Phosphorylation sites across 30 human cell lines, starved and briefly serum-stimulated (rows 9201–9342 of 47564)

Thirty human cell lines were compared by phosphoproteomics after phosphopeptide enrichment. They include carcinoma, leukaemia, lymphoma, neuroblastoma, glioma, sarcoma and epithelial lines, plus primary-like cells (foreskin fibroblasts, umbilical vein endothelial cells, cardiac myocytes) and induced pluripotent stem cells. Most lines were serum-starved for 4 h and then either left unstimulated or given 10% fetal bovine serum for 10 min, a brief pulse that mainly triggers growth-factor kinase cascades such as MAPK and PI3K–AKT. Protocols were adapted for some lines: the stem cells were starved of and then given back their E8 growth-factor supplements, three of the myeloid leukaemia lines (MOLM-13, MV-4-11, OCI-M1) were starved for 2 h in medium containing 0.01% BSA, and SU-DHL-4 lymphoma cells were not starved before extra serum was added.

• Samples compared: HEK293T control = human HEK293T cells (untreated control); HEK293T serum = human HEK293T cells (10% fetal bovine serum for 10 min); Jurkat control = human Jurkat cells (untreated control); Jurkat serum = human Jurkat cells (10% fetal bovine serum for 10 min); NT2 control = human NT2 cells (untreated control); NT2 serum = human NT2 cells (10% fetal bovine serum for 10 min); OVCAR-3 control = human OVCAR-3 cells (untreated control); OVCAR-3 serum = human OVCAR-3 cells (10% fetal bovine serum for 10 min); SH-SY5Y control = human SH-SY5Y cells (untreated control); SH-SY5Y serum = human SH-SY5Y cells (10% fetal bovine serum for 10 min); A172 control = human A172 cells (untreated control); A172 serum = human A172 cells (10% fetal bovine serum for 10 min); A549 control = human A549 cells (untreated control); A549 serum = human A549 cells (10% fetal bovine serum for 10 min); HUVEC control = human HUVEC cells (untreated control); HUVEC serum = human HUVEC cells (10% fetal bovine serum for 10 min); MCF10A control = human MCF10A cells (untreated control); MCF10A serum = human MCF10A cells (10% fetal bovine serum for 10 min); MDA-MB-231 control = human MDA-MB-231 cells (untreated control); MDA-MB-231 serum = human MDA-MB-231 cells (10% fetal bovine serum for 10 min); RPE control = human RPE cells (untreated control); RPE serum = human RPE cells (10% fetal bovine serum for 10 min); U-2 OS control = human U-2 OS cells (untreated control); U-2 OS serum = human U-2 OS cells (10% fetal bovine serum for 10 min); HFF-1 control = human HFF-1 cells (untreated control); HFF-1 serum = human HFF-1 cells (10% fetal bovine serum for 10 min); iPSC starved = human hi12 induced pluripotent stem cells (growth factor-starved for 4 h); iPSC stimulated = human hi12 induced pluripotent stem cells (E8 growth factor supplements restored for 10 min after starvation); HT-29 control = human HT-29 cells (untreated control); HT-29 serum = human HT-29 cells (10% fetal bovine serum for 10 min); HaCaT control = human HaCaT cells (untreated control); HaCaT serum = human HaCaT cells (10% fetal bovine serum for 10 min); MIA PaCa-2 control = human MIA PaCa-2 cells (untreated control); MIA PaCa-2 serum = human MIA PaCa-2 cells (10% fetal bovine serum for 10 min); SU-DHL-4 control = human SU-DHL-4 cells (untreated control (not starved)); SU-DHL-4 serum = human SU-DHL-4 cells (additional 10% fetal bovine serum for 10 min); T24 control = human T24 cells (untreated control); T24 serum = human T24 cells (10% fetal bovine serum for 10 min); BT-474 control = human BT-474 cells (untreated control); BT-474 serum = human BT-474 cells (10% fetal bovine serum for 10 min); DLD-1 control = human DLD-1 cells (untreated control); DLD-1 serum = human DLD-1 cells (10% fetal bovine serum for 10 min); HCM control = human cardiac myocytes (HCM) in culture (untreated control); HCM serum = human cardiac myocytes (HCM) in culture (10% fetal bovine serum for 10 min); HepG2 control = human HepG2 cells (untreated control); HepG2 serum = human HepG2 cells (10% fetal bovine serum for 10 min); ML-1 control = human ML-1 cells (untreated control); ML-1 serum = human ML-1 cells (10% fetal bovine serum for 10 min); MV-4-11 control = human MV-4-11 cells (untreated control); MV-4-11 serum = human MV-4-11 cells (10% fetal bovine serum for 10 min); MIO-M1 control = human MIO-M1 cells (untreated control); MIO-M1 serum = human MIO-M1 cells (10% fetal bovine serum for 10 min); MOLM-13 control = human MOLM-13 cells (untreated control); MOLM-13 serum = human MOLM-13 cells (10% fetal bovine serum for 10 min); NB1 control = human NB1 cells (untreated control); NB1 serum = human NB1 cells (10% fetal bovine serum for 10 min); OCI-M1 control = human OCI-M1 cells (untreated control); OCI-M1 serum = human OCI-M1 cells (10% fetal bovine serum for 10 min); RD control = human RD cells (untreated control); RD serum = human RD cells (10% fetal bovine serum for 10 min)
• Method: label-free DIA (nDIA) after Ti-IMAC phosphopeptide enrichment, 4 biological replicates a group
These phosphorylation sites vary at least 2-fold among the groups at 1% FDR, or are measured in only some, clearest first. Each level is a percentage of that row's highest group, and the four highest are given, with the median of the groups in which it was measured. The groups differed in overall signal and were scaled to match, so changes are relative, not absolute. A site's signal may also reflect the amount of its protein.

| gene | site | accession | name | levels |
| --- | --- | --- | --- | --- |
| GORASP2 | S451 | Q9H8Y8 | Golgi reassembly-stacking protein 2 | A172 control (100), A172 serum (75), U-2 OS serum (72), iPSC stimulated (60), median of 60 (14) |
| DIP2A | S154 | Q14689 | Disco-interacting protein 2 homolog A | ML-1 serum (100), MCF10A serum (89), HCM serum (84), HFF-1 serum (67), median of 26 (19) |
| ERBIN | S620 | Q96RT1 | Erbin | T24 control (100), MIO-M1 serum (69), MIO-M1 control (63), T24 serum (60), median of 40 (19) |
| CEP135 | T488 | Q66GS9 | Centrosomal protein of 135 kDa | SU-DHL-4 control (100), SU-DHL-4 serum (68), DLD-1 control (54), Jurkat control (49), median of 30 (26) |
| LNPK | T213 | Q9C0E8 | Endoplasmic reticulum junction formation protein lunapark | NB1 control (100), RD serum (97), MDA-MB-231 serum (97), NB1 serum (95), median of 46 (26) |
| MTSS2 | S579 | Q765P7 | Protein MTSS 2 | MIO-M1 serum (100), HFF-1 serum (78), HFF-1 control (69), MIO-M1 control (62), median of 56 (10) |
| ETV6 | S323 | P41212 | Transcription factor ETV6 | MV-4-11 serum (100), MOLM-13 control (96), MOLM-13 serum (94), MV-4-11 control (91), median of 54 (8) |
| DIAPH3 | S1093 | Q9NSV4 | Protein diaphanous homolog 3 | MDA-MB-231 control (100), MDA-MB-231 serum (77), T24 control (46), iPSC stimulated (45), median of 60 (16) |
| KIF4A | S394 | O95239 | Chromosome-associated kinesin KIF4A | T24 serum (100), HaCaT serum (75), HaCaT control (71), MIA PaCa-2 control (66), median of 26 (12) |
| KIF26A | S1437 | Q9ULI4 | Kinesin-like protein KIF26A | NB1 control (100), SH-SY5Y control (82), SH-SY5Y serum (82), NB1 serum (77), median of 22 (1) |
| RRAGD | S96 | Q9NQL2 | Ras-related GTP-binding protein D | HFF-1 control (100), HFF-1 serum (94), HCM control (71), HCM serum (70), median of 60 (10) |
| RELB | S573 | Q01201 | Transcription factor RelB | MCF10A serum (100), MIA PaCa-2 serum (80), U-2 OS serum (70), HCM serum (70), median of 58 (17) |
| SOS2 | S1315 | Q07890 | Son of sevenless homolog 2 | MCF10A serum (100), RPE serum (91), ML-1 serum (89), HUVEC serum (73), median of 46 (7) |
| ZFYVE16 | S939 | Q7Z3T8 | Zinc finger FYVE domain-containing protein 16 | T24 serum (100), ML-1 serum (79), DLD-1 serum (74), MIA PaCa-2 serum (61), median of 60 (18) |
| LRP6 | S1490 | O75581 | Low-density lipoprotein receptor-related protein 6 | NT2 control (100), NT2 serum (97), A549 control (69), U-2 OS control (61), median of 52 (20) |
| METTL15 | S358 | A6NJ78 | 12S rRNA N(4)-cytidine methyltransferase METTL15 | HEK293T serum (100), U-2 OS serum (75), U-2 OS control (71), HEK293T control (41), median of 44 (6) |
| RBM15 | S128 | Q96T37 | RNA-binding protein 15 | SU-DHL-4 control (100), SU-DHL-4 serum (91), NT2 serum (78), HEK293T serum (75), median of 56 (34) |
| STIL | S753 | Q15468 | SCL-interrupting locus protein | Jurkat serum (100), Jurkat control (94), OCI-M1 serum (74), OCI-M1 control (74), median of 44 (17) |
| RAD54B | S14 | Q9Y620 | DNA repair and recombination protein RAD54B | HEK293T control (100), HEK293T serum (90), T24 control (70), SH-SY5Y control (65), median of 40 (15) |
| PHF10 | S270 | Q8WUB8 | PHD finger protein 10 | HepG2 control (100), HepG2 serum (99), SU-DHL-4 control (66), SU-DHL-4 serum (57), median of 52 (21) |
| EML3 | S176 | Q32P44 | Echinoderm microtubule-associated protein-like 3 | HFF-1 serum (100), HUVEC control (99), HUVEC serum (93), RPE serum (85), median of 60 (20) |
| CRMP1 | S8 | Q14194 | Dihydropyrimidinase-related protein 1 | NB1 serum (100), NB1 control (48), SH-SY5Y serum (18), SH-SY5Y control (17), median of 18 (7) |
| MTMR12 | S716 | Q9C0I1 | Myotubularin-related protein 12 | BT-474 control (100), BT-474 serum (97), T24 control (64), HUVEC control (60), median of 34 (23) |
| FERMT2 | S339 | Q96AC1 | Fermitin family homolog 2 | RPE serum (100), iPSC stimulated (81), HUVEC serum (63), RPE control (62), median of 44 (18) |
| UNC5B | S531 | Q8IZJ1 | Netrin receptor UNC5B | NB1 control (100), NB1 serum (76), SH-SY5Y control (40), HaCaT control (27), median of 22 (3) |
| ACIN1 | S863 | Q9UKV3 | Apoptotic chromatin condensation inducer in the nucleus | MDA-MB-231 serum (100), MIO-M1 serum (79), SU-DHL-4 serum (77), BT-474 serum (49), median of 50 (6) |
| TROAP | S98 | Q12815 | Tastin | Jurkat control (100), OVCAR-3 serum (83), SH-SY5Y control (78), Jurkat serum (73), median of 38 (10) |
| USP47 | S910 | Q96K76 | Ubiquitin carboxyl-terminal hydrolase 47 | A172 serum (100), A172 control (77), U-2 OS serum (75), MDA-MB-231 serum (64), median of 60 (16) |
| PRRC2A | S1386 | P48634 | Protein PRRC2A | HEK293T control (100), HEK293T serum (95), HT-29 control (92), MIA PaCa-2 control (91), median of 60 (46) |
| ARFGAP2 | S432 | Q8N6H7 | ADP-ribosylation factor GTPase-activating protein 2 | HT-29 control (100), HCM control (50), BT-474 control (48), HT-29 serum (47), median of 60 (15) |
| DLG5 | T984 | Q8TDM6 | Disks large homolog 5 | RPE control (100), HFF-1 control (99), A549 control (56), HaCaT control (52), median of 48 (17) |
| TGFB1I1 | S164 | O43294 | Transforming growth factor beta-1-induced transcript 1 protein | HCM serum (100), HFF-1 serum (78), T24 control (68), HUVEC control (56), median of 18 (30) |
| G3BP2 | S286 | Q9UN86 | Ras GTPase-activating protein-binding protein 2 | iPSC starved (100), SH-SY5Y serum (88), NT2 serum (61), iPSC stimulated (59), median of 36 (19) |
| ARAP2 | T1574 | Q8WZ64 | Arf-GAP with Rho-GAP domain, ANK repeat and PH domain-containing protein 2 | U-2 OS serum (100), U-2 OS control (98), MCF10A serum (78), MCF10A control (62), median of 28 (8) |
| RALGPS2 | S374 | Q86X27 | Ras-specific guanine nucleotide-releasing factor RalGPS2 | RD serum (100), HFF-1 control (96), MDA-MB-231 serum (88), OVCAR-3 control (80), median of 46 (19) |
| TJP1 | S1051 | Q07157 | Tight junction protein 1 | HCM control (100), HCM serum (89), HT-29 control (61), HT-29 serum (60), median of 48 (12) |
| MAP3K3 | S316 | Q99759 | Mitogen-activated protein kinase kinase kinase 3 | HUVEC serum (100), HUVEC control (52), HFF-1 control (42), HFF-1 serum (34), median of 40 (14) |
| NAP1L1 | S182 | P55209 | Nucleosome assembly protein 1-like 1 | MIA PaCa-2 serum (100), OCI-M1 control (90), OCI-M1 serum (70), T24 serum (69), median of 30 (4) |
| PPP1R9A | S284 | Q9ULJ8 | Neurabin-1 | HT-29 serum (100), HT-29 control (99), ML-1 control (73), RPE control (52), median of 30 (13) |
| PNP | T169 | P00491 | Purine nucleoside phosphorylase | HUVEC control (100), HUVEC serum (82), MCF10A control (34), ML-1 control (32), median of 54 (3) |
| ZNF592 | S368 | Q92610 | Zinc finger protein 592 | HT-29 control (100), HT-29 serum (98), MV-4-11 serum (63), DLD-1 serum (58), median of 52 (25) |
| BOP1 | T106 | Q14137 | Ribosome biogenesis protein BOP1 | HaCaT serum (100), OCI-M1 control (94), HaCaT control (92), OCI-M1 serum (83), median of 60 (37) |
| HEATR1 | S1190 | Q9H583 | HEAT repeat-containing protein 1 | HEK293T serum (100), HEK293T control (99), NT2 serum (82), HCM serum (72), median of 60 (17) |
| MAP7D1 | T302 | Q3KQU3 | MAP7 domain-containing protein 1 | T24 control (100), MIO-M1 control (76), ML-1 control (64), RD control (62), median of 54 (19) |
| HLX | S477 | Q14774 | H2.0-like homeobox protein | MV-4-11 serum (100), MV-4-11 control (93), MOLM-13 serum (55), MOLM-13 control (48), median of 26 (6) |
| PHLDB1 | S518 | Q86UU1 | Pleckstrin homology-like domain family B member 1 | RPE control (100), HFF-1 control (100), HUVEC control (86), HUVEC serum (71), median of 56 (18) |
| ERBB4 | S726 | Q15303 | Receptor tyrosine-protein kinase erbB-4 | BT-474 control (100), BT-474 serum (93), NT2 control (13), NT2 serum (7), median of 18 (2) |
| SAMD4B | S172 | Q5PRF9 | Protein Smaug homolog 2 | OVCAR-3 serum (100), RD serum (58), HCM serum (57), RPE serum (49), median of 60 (14) |
| ZFHX3 | S533 | Q15911 | Zinc finger homeobox protein 3 | SH-SY5Y control (100), SH-SY5Y serum (57), A549 control (40), A549 serum (37), median of 44 (13) |
| BDP1 | S100 | A6H8Y1 | Transcription factor TFIIIB component B'' homolog | ML-1 serum (100), DLD-1 serum (62), MV-4-11 serum (55), MV-4-11 control (53), median of 46 (19) |
| KIAA1671 | S981 | Q9BY89 | Uncharacterized protein KIAA1671 | MCF10A serum (100), HaCaT serum (53), MCF10A control (34), BT-474 serum (25), median of 40 (11) |
| RASAL2 | S641 | Q9UJF2 | Ras GTPase-activating protein nGAP | HaCaT control (100), HCM control (92), U-2 OS control (89), HFF-1 control (84), median of 54 (28) |
| NFIC | S366 | P08651 | Nuclear factor 1 C-type | HUVEC control (100), MCF10A serum (73), HUVEC serum (73), MIO-M1 control (69), median of 34 (25) |
| CTTN | T323 | Q14247 | Src substrate cortactin | HT-29 control (100), HCM control (99), HCM serum (76), HFF-1 control (42), median of 26 (6) |
| SLC5A3 | S673 | P53794 | Sodium/myo-inositol cotransporter | ML-1 control (100), ML-1 serum (54), MV-4-11 serum (53), OCI-M1 serum (50), median of 42 (6) |
| SUFU | S481 | Q9UMX1 | Suppressor of fused homolog | U-2 OS serum (100), U-2 OS control (89), OCI-M1 control (45), OCI-M1 serum (41), median of 50 (12) |
| FBRS | S351 | Q9HAH7 | Probable fibrosin-1 | HEK293T control (100), HEK293T serum (94), NB1 control (64), MV-4-11 control (53), median of 60 (11) |
| COIL | S305 | P38432 | Coilin | MIA PaCa-2 control (100), HaCaT serum (93), MIA PaCa-2 serum (78), MV-4-11 serum (8), median of 18 (2) |
| ITPKB | S166 | P27987 | Inositol-trisphosphate 3-kinase B | NB1 control (100), NB1 serum (61), SU-DHL-4 control (36), BT-474 serum (35), median of 46 (6) |
| RBBP8 | S233 | Q99708 | DNA endonuclease RBBP8 | OCI-M1 serum (100), OCI-M1 control (90), iPSC stimulated (79), iPSC starved (75), median of 44 (35) |
| APC | S2260 | P25054 | Adenomatous polyposis coli protein | OVCAR-3 control (100), HEK293T control (100), HaCaT control (90), T24 control (80), median of 48 (12) |
| RASSF1 | S207 | Q9NS23 | Ras association domain-containing protein 1 | MDA-MB-231 serum (100), MIO-M1 serum (96), HCM serum (81), HCM control (64), median of 42 (24) |
| MTMR10 | S751 | Q9NXD2 | Myotubularin-related protein 10 | HUVEC control (100), HUVEC serum (89), OVCAR-3 control (36), OVCAR-3 serum (30), median of 58 (11) |
| FAM193A | S642 | P78312 | Protein FAM193A | MV-4-11 control (100), MV-4-11 serum (95), ML-1 serum (81), HCM serum (76), median of 60 (15) |
| SOX9 | S199 | P48436 | Transcription factor SOX-9 | HepG2 serum (100), HepG2 control (80), U-2 OS control (79), U-2 OS serum (76), median of 28 (14) |
| NFIA | S360 | Q12857 | Nuclear factor 1 A-type | MCF10A control (100), BT-474 control (92), NB1 control (92), HUVEC control (89), median of 26 (34) |
| KIF23 | T450 | Q02241 | Kinesin-like protein KIF23 | MIO-M1 control (100), T24 control (71), MIO-M1 serum (67), DLD-1 control (56), median of 44 (9) |
| RAI14 | S512 | Q9P0K7 | Ankycorbin | RPE serum (100), T24 serum (70), HFF-1 serum (49), OVCAR-3 serum (44), median of 36 (10) |
| BAHD1 | T588 | Q8TBE0 | Bromo adjacent homology domain-containing 1 protein | OCI-M1 serum (100), OCI-M1 control (95), iPSC starved (49), iPSC stimulated (48), median of 24 (14) |
| TTBK2 | S1035 | Q6IQ55 | Tau-tubulin kinase 2 | SH-SY5Y control (100), RD serum (94), NB1 control (94), SH-SY5Y serum (91), median of 54 (17) |
| ARHGAP6 | S772 | O43182 | Rho GTPase-activating protein 6 | HCM control (100), HCM serum (89), MIO-M1 serum (30), MIO-M1 control (23), median of 22 (4) |
| PARD3 | S728 | Q8TEW0 | Partitioning defective 3 homolog | iPSC stimulated (100), U-2 OS control (80), iPSC starved (73), A549 control (62), median of 50 (13) |
| POM121 | S188 | Q96HA1 | Nuclear envelope pore membrane protein POM 121 | SH-SY5Y control (100), SH-SY5Y serum (75), SU-DHL-4 control (49), Jurkat control (44), median of 58 (11) |
| IRF2BPL | S69 | Q9H1B7 | Probable E3 ubiquitin-protein ligase IRF2BPL | RPE serum (100), HFF-1 serum (72), T24 serum (55), RPE control (54), median of 60 (8) |
| DLG5 | S1254 | Q8TDM6 | Disks large homolog 5 | RPE control (100), MCF10A control (93), ML-1 serum (85), RPE serum (81), median of 52 (31) |
| NHSL1 | S1233 | Q5SYE7 | NHS-like protein 1 | HUVEC control (100), HUVEC serum (94), HepG2 serum (75), HepG2 control (72), median of 52 (37) |
| TPR | S2048 | P12270 | Nucleoprotein TPR | iPSC stimulated (100), NT2 serum (89), MDA-MB-231 serum (72), HEK293T serum (68), median of 56 (31) |
| CABIN1 | T2151 | Q9Y6J0 | Calcineurin-binding protein cabin-1 | Jurkat control (100), SU-DHL-4 serum (80), SU-DHL-4 control (68), Jurkat serum (67), median of 50 (6) |
| BICD1 | S610 | Q96G01 | Protein bicaudal D homolog 1 | HCM serum (100), HCM control (89), NB1 control (84), MIO-M1 serum (80), median of 46 (22) |
| MSTO1 | S495 | Q9BUK6 | Protein misato homolog 1 | Jurkat serum (100), Jurkat control (94), A172 control (86), NB1 control (75), median of 60 (28) |
| TRIM33 | T815 | Q9UPN9 | E3 ubiquitin-protein ligase TRIM33 | OCI-M1 control (100), OCI-M1 serum (97), DLD-1 control (61), iPSC stimulated (61), median of 40 (22) |
| DENND1B | S652 | Q6P3S1 | DENN domain-containing protein 1B | RPE control (100), MIO-M1 serum (95), MCF10A control (77), MIO-M1 control (75), median of 44 (16) |
| PARD6A | S345 | Q9NPB6 | Partitioning defective 6 homolog alpha | OVCAR-3 control (100), OVCAR-3 serum (92), Jurkat serum (80), Jurkat control (72), median of 42 (26) |
| ARFGEF2 | S614 | Q9Y6D5 | Brefeldin A-inhibited guanine nucleotide-exchange protein 2 | HepG2 control (100), HepG2 serum (88), MOLM-13 control (47), MOLM-13 serum (42), median of 30 (19) |
| EPS8L2 | S17 | Q9H6S3 | Epidermal growth factor receptor kinase substrate 8-like protein 2 | MCF10A serum (100), MCF10A control (91), DLD-1 control (66), HaCaT serum (43), median of 24 (17) |
| DPYD | S587 | Q12882 | Dihydropyrimidine dehydrogenase [NADP(+)] | HFF-1 control (100), RPE control (71), HFF-1 serum (62), RPE serum (59), median of 40 (8) |
| IRS1 | S330 | P35568 | Insulin receptor substrate 1 | HFF-1 serum (100), HCM serum (87), MIA PaCa-2 serum (71), U-2 OS serum (67), median of 50 (21) |
| POM121C | S322 | A8CG34 | Nuclear envelope pore membrane protein POM 121C | HepG2 serum (100), HepG2 control (58), HEK293T serum (58), MIO-M1 control (55), median of 40 (19) |
| CORO7 | S465 | P57737 | Coronin-7 | MIO-M1 serum (100), HEK293T control (89), HUVEC serum (77), MCF10A serum (63), median of 54 (14) |
| LYST | S2627 | Q99698 | Lysosomal-trafficking regulator | MCF10A control (100), MOLM-13 serum (98), MCF10A serum (96), MOLM-13 control (72), median of 28 (15) |
| DLG3 | Y367 | Q92796 | Disks large homolog 3 | NB1 serum (100), SH-SY5Y control (23), SH-SY5Y serum (12), HCM control (8), median of 16 (5) |
| WTIP | S88 | A6NIX2 | Wilms tumor protein 1-interacting protein | RPE control (100), RPE serum (76), HFF-1 control (66), U-2 OS control (65), median of 38 (20) |
| ELK1 | S324 | P19419 | ETS domain-containing protein Elk-1 | MIA PaCa-2 serum (100), MIA PaCa-2 control (57), U-2 OS serum (45), ML-1 control (39), median of 56 (24) |
| MAP1S | S546 | Q66K74 | Microtubule-associated protein 1S | HCM serum (100), HFF-1 serum (77), HCM control (65), HUVEC serum (63), median of 40 (10) |
| FNBP1L | S295 | Q5T0N5 | Formin-binding protein 1-like | HUVEC control (100), NT2 control (84), iPSC starved (78), HUVEC serum (73), median of 56 (33) |
| CCP110 | S400 | O43303 | Centriolar coiled-coil protein of 110 kDa | Jurkat control (100), Jurkat serum (95), MV-4-11 serum (84), MV-4-11 control (71), median of 52 (8) |
| JPH1 | S590 | Q9HDC5 | Junctophilin-1 | Jurkat control (100), Jurkat serum (65), iPSC starved (64), HEK293T control (54), median of 34 (9) |
| CLINT1 | T284 | Q14677 | Clathrin interactor 1 | HCM control (100), HCM serum (78), HFF-1 serum (43), HFF-1 control (36), median of 48 (6) |
| PWWP2B | S186 | Q6NUJ5 | PWWP domain-containing protein 2B | HT-29 control (100), HaCaT control (91), HT-29 serum (81), HaCaT serum (77), median of 44 (15) |
| PBRM1 | S636 | Q86U86 | Protein polybromo-1 | Jurkat serum (100), Jurkat control (64), MOLM-13 serum (57), OCI-M1 serum (54), median of 52 (9) |
| AGGF1 | T647 | Q8N302 | Angiogenic factor with G patch and FHA domains 1 | HaCaT serum (100), NB1 control (89), HaCaT control (82), T24 control (66), median of 48 (27) |
| KLC3 | S466 | Q6P597 | Kinesin light chain 3 | MCF10A control (100), MCF10A serum (83), OVCAR-3 control (49), HaCaT control (48), median of 42 (9) |
| TRIM46 | S627 | Q7Z4K8 | Tripartite motif-containing protein 46 | NB1 serum (100), NB1 control (89), SH-SY5Y serum (7), SH-SY5Y control (7), median of 10 (2) |
| CAMK4 | S356 | Q16566 | Calcium/calmodulin-dependent protein kinase type IV | SH-SY5Y serum (100), SH-SY5Y control (80), Jurkat serum (73), Jurkat control (60), median of 34 (10) |
| CAMK4 | S360 | Q16566 | Calcium/calmodulin-dependent protein kinase type IV | SH-SY5Y serum (100), SH-SY5Y control (80), Jurkat serum (73), Jurkat control (60), median of 34 (10) |
| TNRC6A | S1217 | Q8NDV7 | Trinucleotide repeat-containing gene 6A protein | HFF-1 control (100), A549 control (56), RPE control (54), RD control (54), median of 44 (14) |
| HP1BP3 | S6 | Q5SSJ5 | Heterochromatin protein 1-binding protein 3 | SU-DHL-4 control (100), SU-DHL-4 serum (78), HFF-1 serum (43), HFF-1 control (41), median of 52 (26) |
| RFLNB | S71 | Q8N5W9 | Refilin-B | MV-4-11 serum (100), MV-4-11 control (89), MOLM-13 control (63), MOLM-13 serum (57), median of 32 (17) |
| EPN2 | S426 | O95208 | Epsin-2 | OVCAR-3 serum (100), HUVEC serum (92), HUVEC control (86), OVCAR-3 control (68), median of 54 (7) |
| PCNT | S2900 | O95613 | Pericentrin | OCI-M1 serum (100), Jurkat control (98), OCI-M1 control (93), MOLM-13 control (87), median of 32 (29) |
| UNG | S12 | P13051 | Uracil-DNA glycosylase | T24 control (100), U-2 OS control (95), HEK293T control (78), T24 serum (76), median of 44 (21) |
| DENND4C | S1601 | Q5VZ89 | DENN domain-containing protein 4C | OVCAR-3 serum (100), OVCAR-3 control (80), DLD-1 control (74), NB1 control (65), median of 40 (14) |
| ZNF608 | T636 | Q9ULD9 | Zinc finger protein 608 | NT2 control (100), SH-SY5Y control (85), U-2 OS serum (75), SH-SY5Y serum (68), median of 38 (12) |
| ZNF507 | S195 | Q8TCN5 | Zinc finger protein 507 | OVCAR-3 control (100), OVCAR-3 serum (98), NT2 serum (75), NT2 control (73), median of 44 (26) |
| ZC3H15 | S360 | Q8WU90 | Zinc finger CCCH domain-containing protein 15 | NT2 control (100), NT2 serum (52), MIA PaCa-2 control (45), HEK293T control (40), median of 34 (9) |
| NCOA6 | T1880 | Q14686 | Nuclear receptor coactivator 6 | BT-474 serum (100), HT-29 control (81), BT-474 control (80), NB1 control (77), median of 60 (22) |
| ATG9A | S828 | Q7Z3C6 | Autophagy-related protein 9A | U-2 OS serum (100), MDA-MB-231 serum (62), A172 serum (59), U-2 OS control (56), median of 58 (8) |
| AAAS | S541 | Q9NRG9 | Aladin | RPE serum (100), HUVEC serum (94), MCF10A serum (84), OCI-M1 serum (83), median of 38 (47) |
| SYNPO | T783 | Q8N3V7 | Synaptopodin | HUVEC serum (100), HUVEC control (97), HFF-1 control (93), HFF-1 serum (63), median of 24 (11) |
| SLC9A1 | S602 | P19634 | Sodium/hydrogen exchanger 1 | HFF-1 control (100), HUVEC control (61), T24 serum (51), HUVEC serum (40), median of 50 (9) |
| AGAP1 | S605 | Q9UPQ3 | Arf-GAP with GTPase, ANK repeat and PH domain-containing protein 1 | HCM serum (100), MCF10A serum (67), DLD-1 serum (66), U-2 OS serum (63), median of 52 (9) |
| FAT2 | S4258 | Q9NYQ8 | Protocadherin Fat 2 | HaCaT control (100), HaCaT serum (99), MCF10A control (53), OVCAR-3 control (50), median of 8 (45) |
| EIF4G2 | S454 | P78344 | Eukaryotic translation initiation factor 4 gamma 2 | HCM control (100), HT-29 control (53), HCM serum (49), BT-474 control (49), median of 34 (8) |
| PRKCQ | S323 | Q04759 | Protein kinase C theta type | ML-1 serum (100), OCI-M1 control (83), OVCAR-3 control (76), OCI-M1 serum (75), median of 28 (10) |
| PHLDB1 | S520 | Q86UU1 | Pleckstrin homology-like domain family B member 1 | RPE control (100), HFF-1 control (99), HUVEC control (86), HUVEC serum (71), median of 56 (18) |
| EFCAB14 | S17 | O75071 | EF-hand calcium-binding domain-containing protein 14 | HCM serum (100), HCM control (98), HEK293T control (45), ML-1 control (34), median of 34 (11) |
| MEF2A | S98 | Q02078 | Myocyte-specific enhancer factor 2A | SU-DHL-4 serum (100), RPE control (97), Jurkat serum (91), RPE serum (75), median of 54 (29) |
| ZNF687 | S1106 | Q8N1G0 | Zinc finger protein 687 | iPSC starved (100), iPSC stimulated (86), MIA PaCa-2 serum (80), MIA PaCa-2 control (67), median of 54 (16) |
| DNM1L | S548 | O00429 | Dynamin-1-like protein | NB1 serum (100), NB1 control (86), HCM serum (80), HFF-1 serum (28), median of 40 (9) |
| SYNPO | S779 | Q8N3V7 | Synaptopodin | HUVEC serum (100), HUVEC control (97), HFF-1 control (93), HFF-1 serum (63), median of 24 (11) |
| CEP350 | T878 | Q5VT06 | Centrosome-associated protein 350 | MOLM-13 serum (100), MOLM-13 control (100), HaCaT serum (63), MV-4-11 serum (56), median of 56 (14) |
| SIPA1L3 | S1135 | O60292 | Signal-induced proliferation-associated 1-like protein 3 | HUVEC serum (100), BT-474 serum (92), A172 serum (89), A549 serum (84), median of 48 (18) |
| CAPN2 | T464 | P17655 | Calpain-2 catalytic subunit | A172 serum (100), HUVEC control (91), HCM control (91), HUVEC serum (90), median of 42 (22) |
| EEF2 | T57 | P13639 | Elongation factor 2 | NT2 control (100), HEK293T control (96), SH-SY5Y control (73), HaCaT control (57), median of 60 (7) |
| NSD1 | S2397 | Q96L73 | Histone-lysine N-methyltransferase, H3 lysine-36 specific | iPSC stimulated (100), NT2 control (97), iPSC starved (83), NT2 serum (78), median of 44 (18) |
| HEATR1 | S516 | Q9H583 | HEAT repeat-containing protein 1 | MIA PaCa-2 control (100), MIA PaCa-2 serum (85), HEK293T control (72), NT2 control (54), median of 38 (6) |
| BAZ1A | S1353 | Q9NRL2 | Bromodomain adjacent to zinc finger domain protein 1A | A549 control (100), HEK293T serum (94), HEK293T control (86), MOLM-13 serum (85), median of 60 (20) |
| EPB41 | S684 | P11171 | Protein 4.1 | OCI-M1 serum (100), SH-SY5Y control (97), OCI-M1 control (87), SH-SY5Y serum (83), median of 38 (12) |
| PPP1R18 | S195 | Q6NYC8 | Phostensin | HFF-1 serum (100), HFF-1 control (72), A172 serum (68), A172 control (59), median of 54 (16) |
| KLF3 | S71 | P57682 | Krueppel-like factor 3 | HT-29 control (100), HT-29 serum (98), HepG2 control (46), HaCaT control (34), median of 42 (6) |
| SRSF2 | S206 | Q01130 | Serine/arginine-rich splicing factor 2 | SU-DHL-4 serum (100), SU-DHL-4 control (99), MIA PaCa-2 control (25), T24 serum (22), median of 40 (3) |
| LRRC8D | T251 | Q7L1W4 | Volume-regulated anion channel subunit LRRC8D | OVCAR-3 serum (100), ML-1 serum (84), HFF-1 serum (64), MV-4-11 control (61), median of 22 (16) |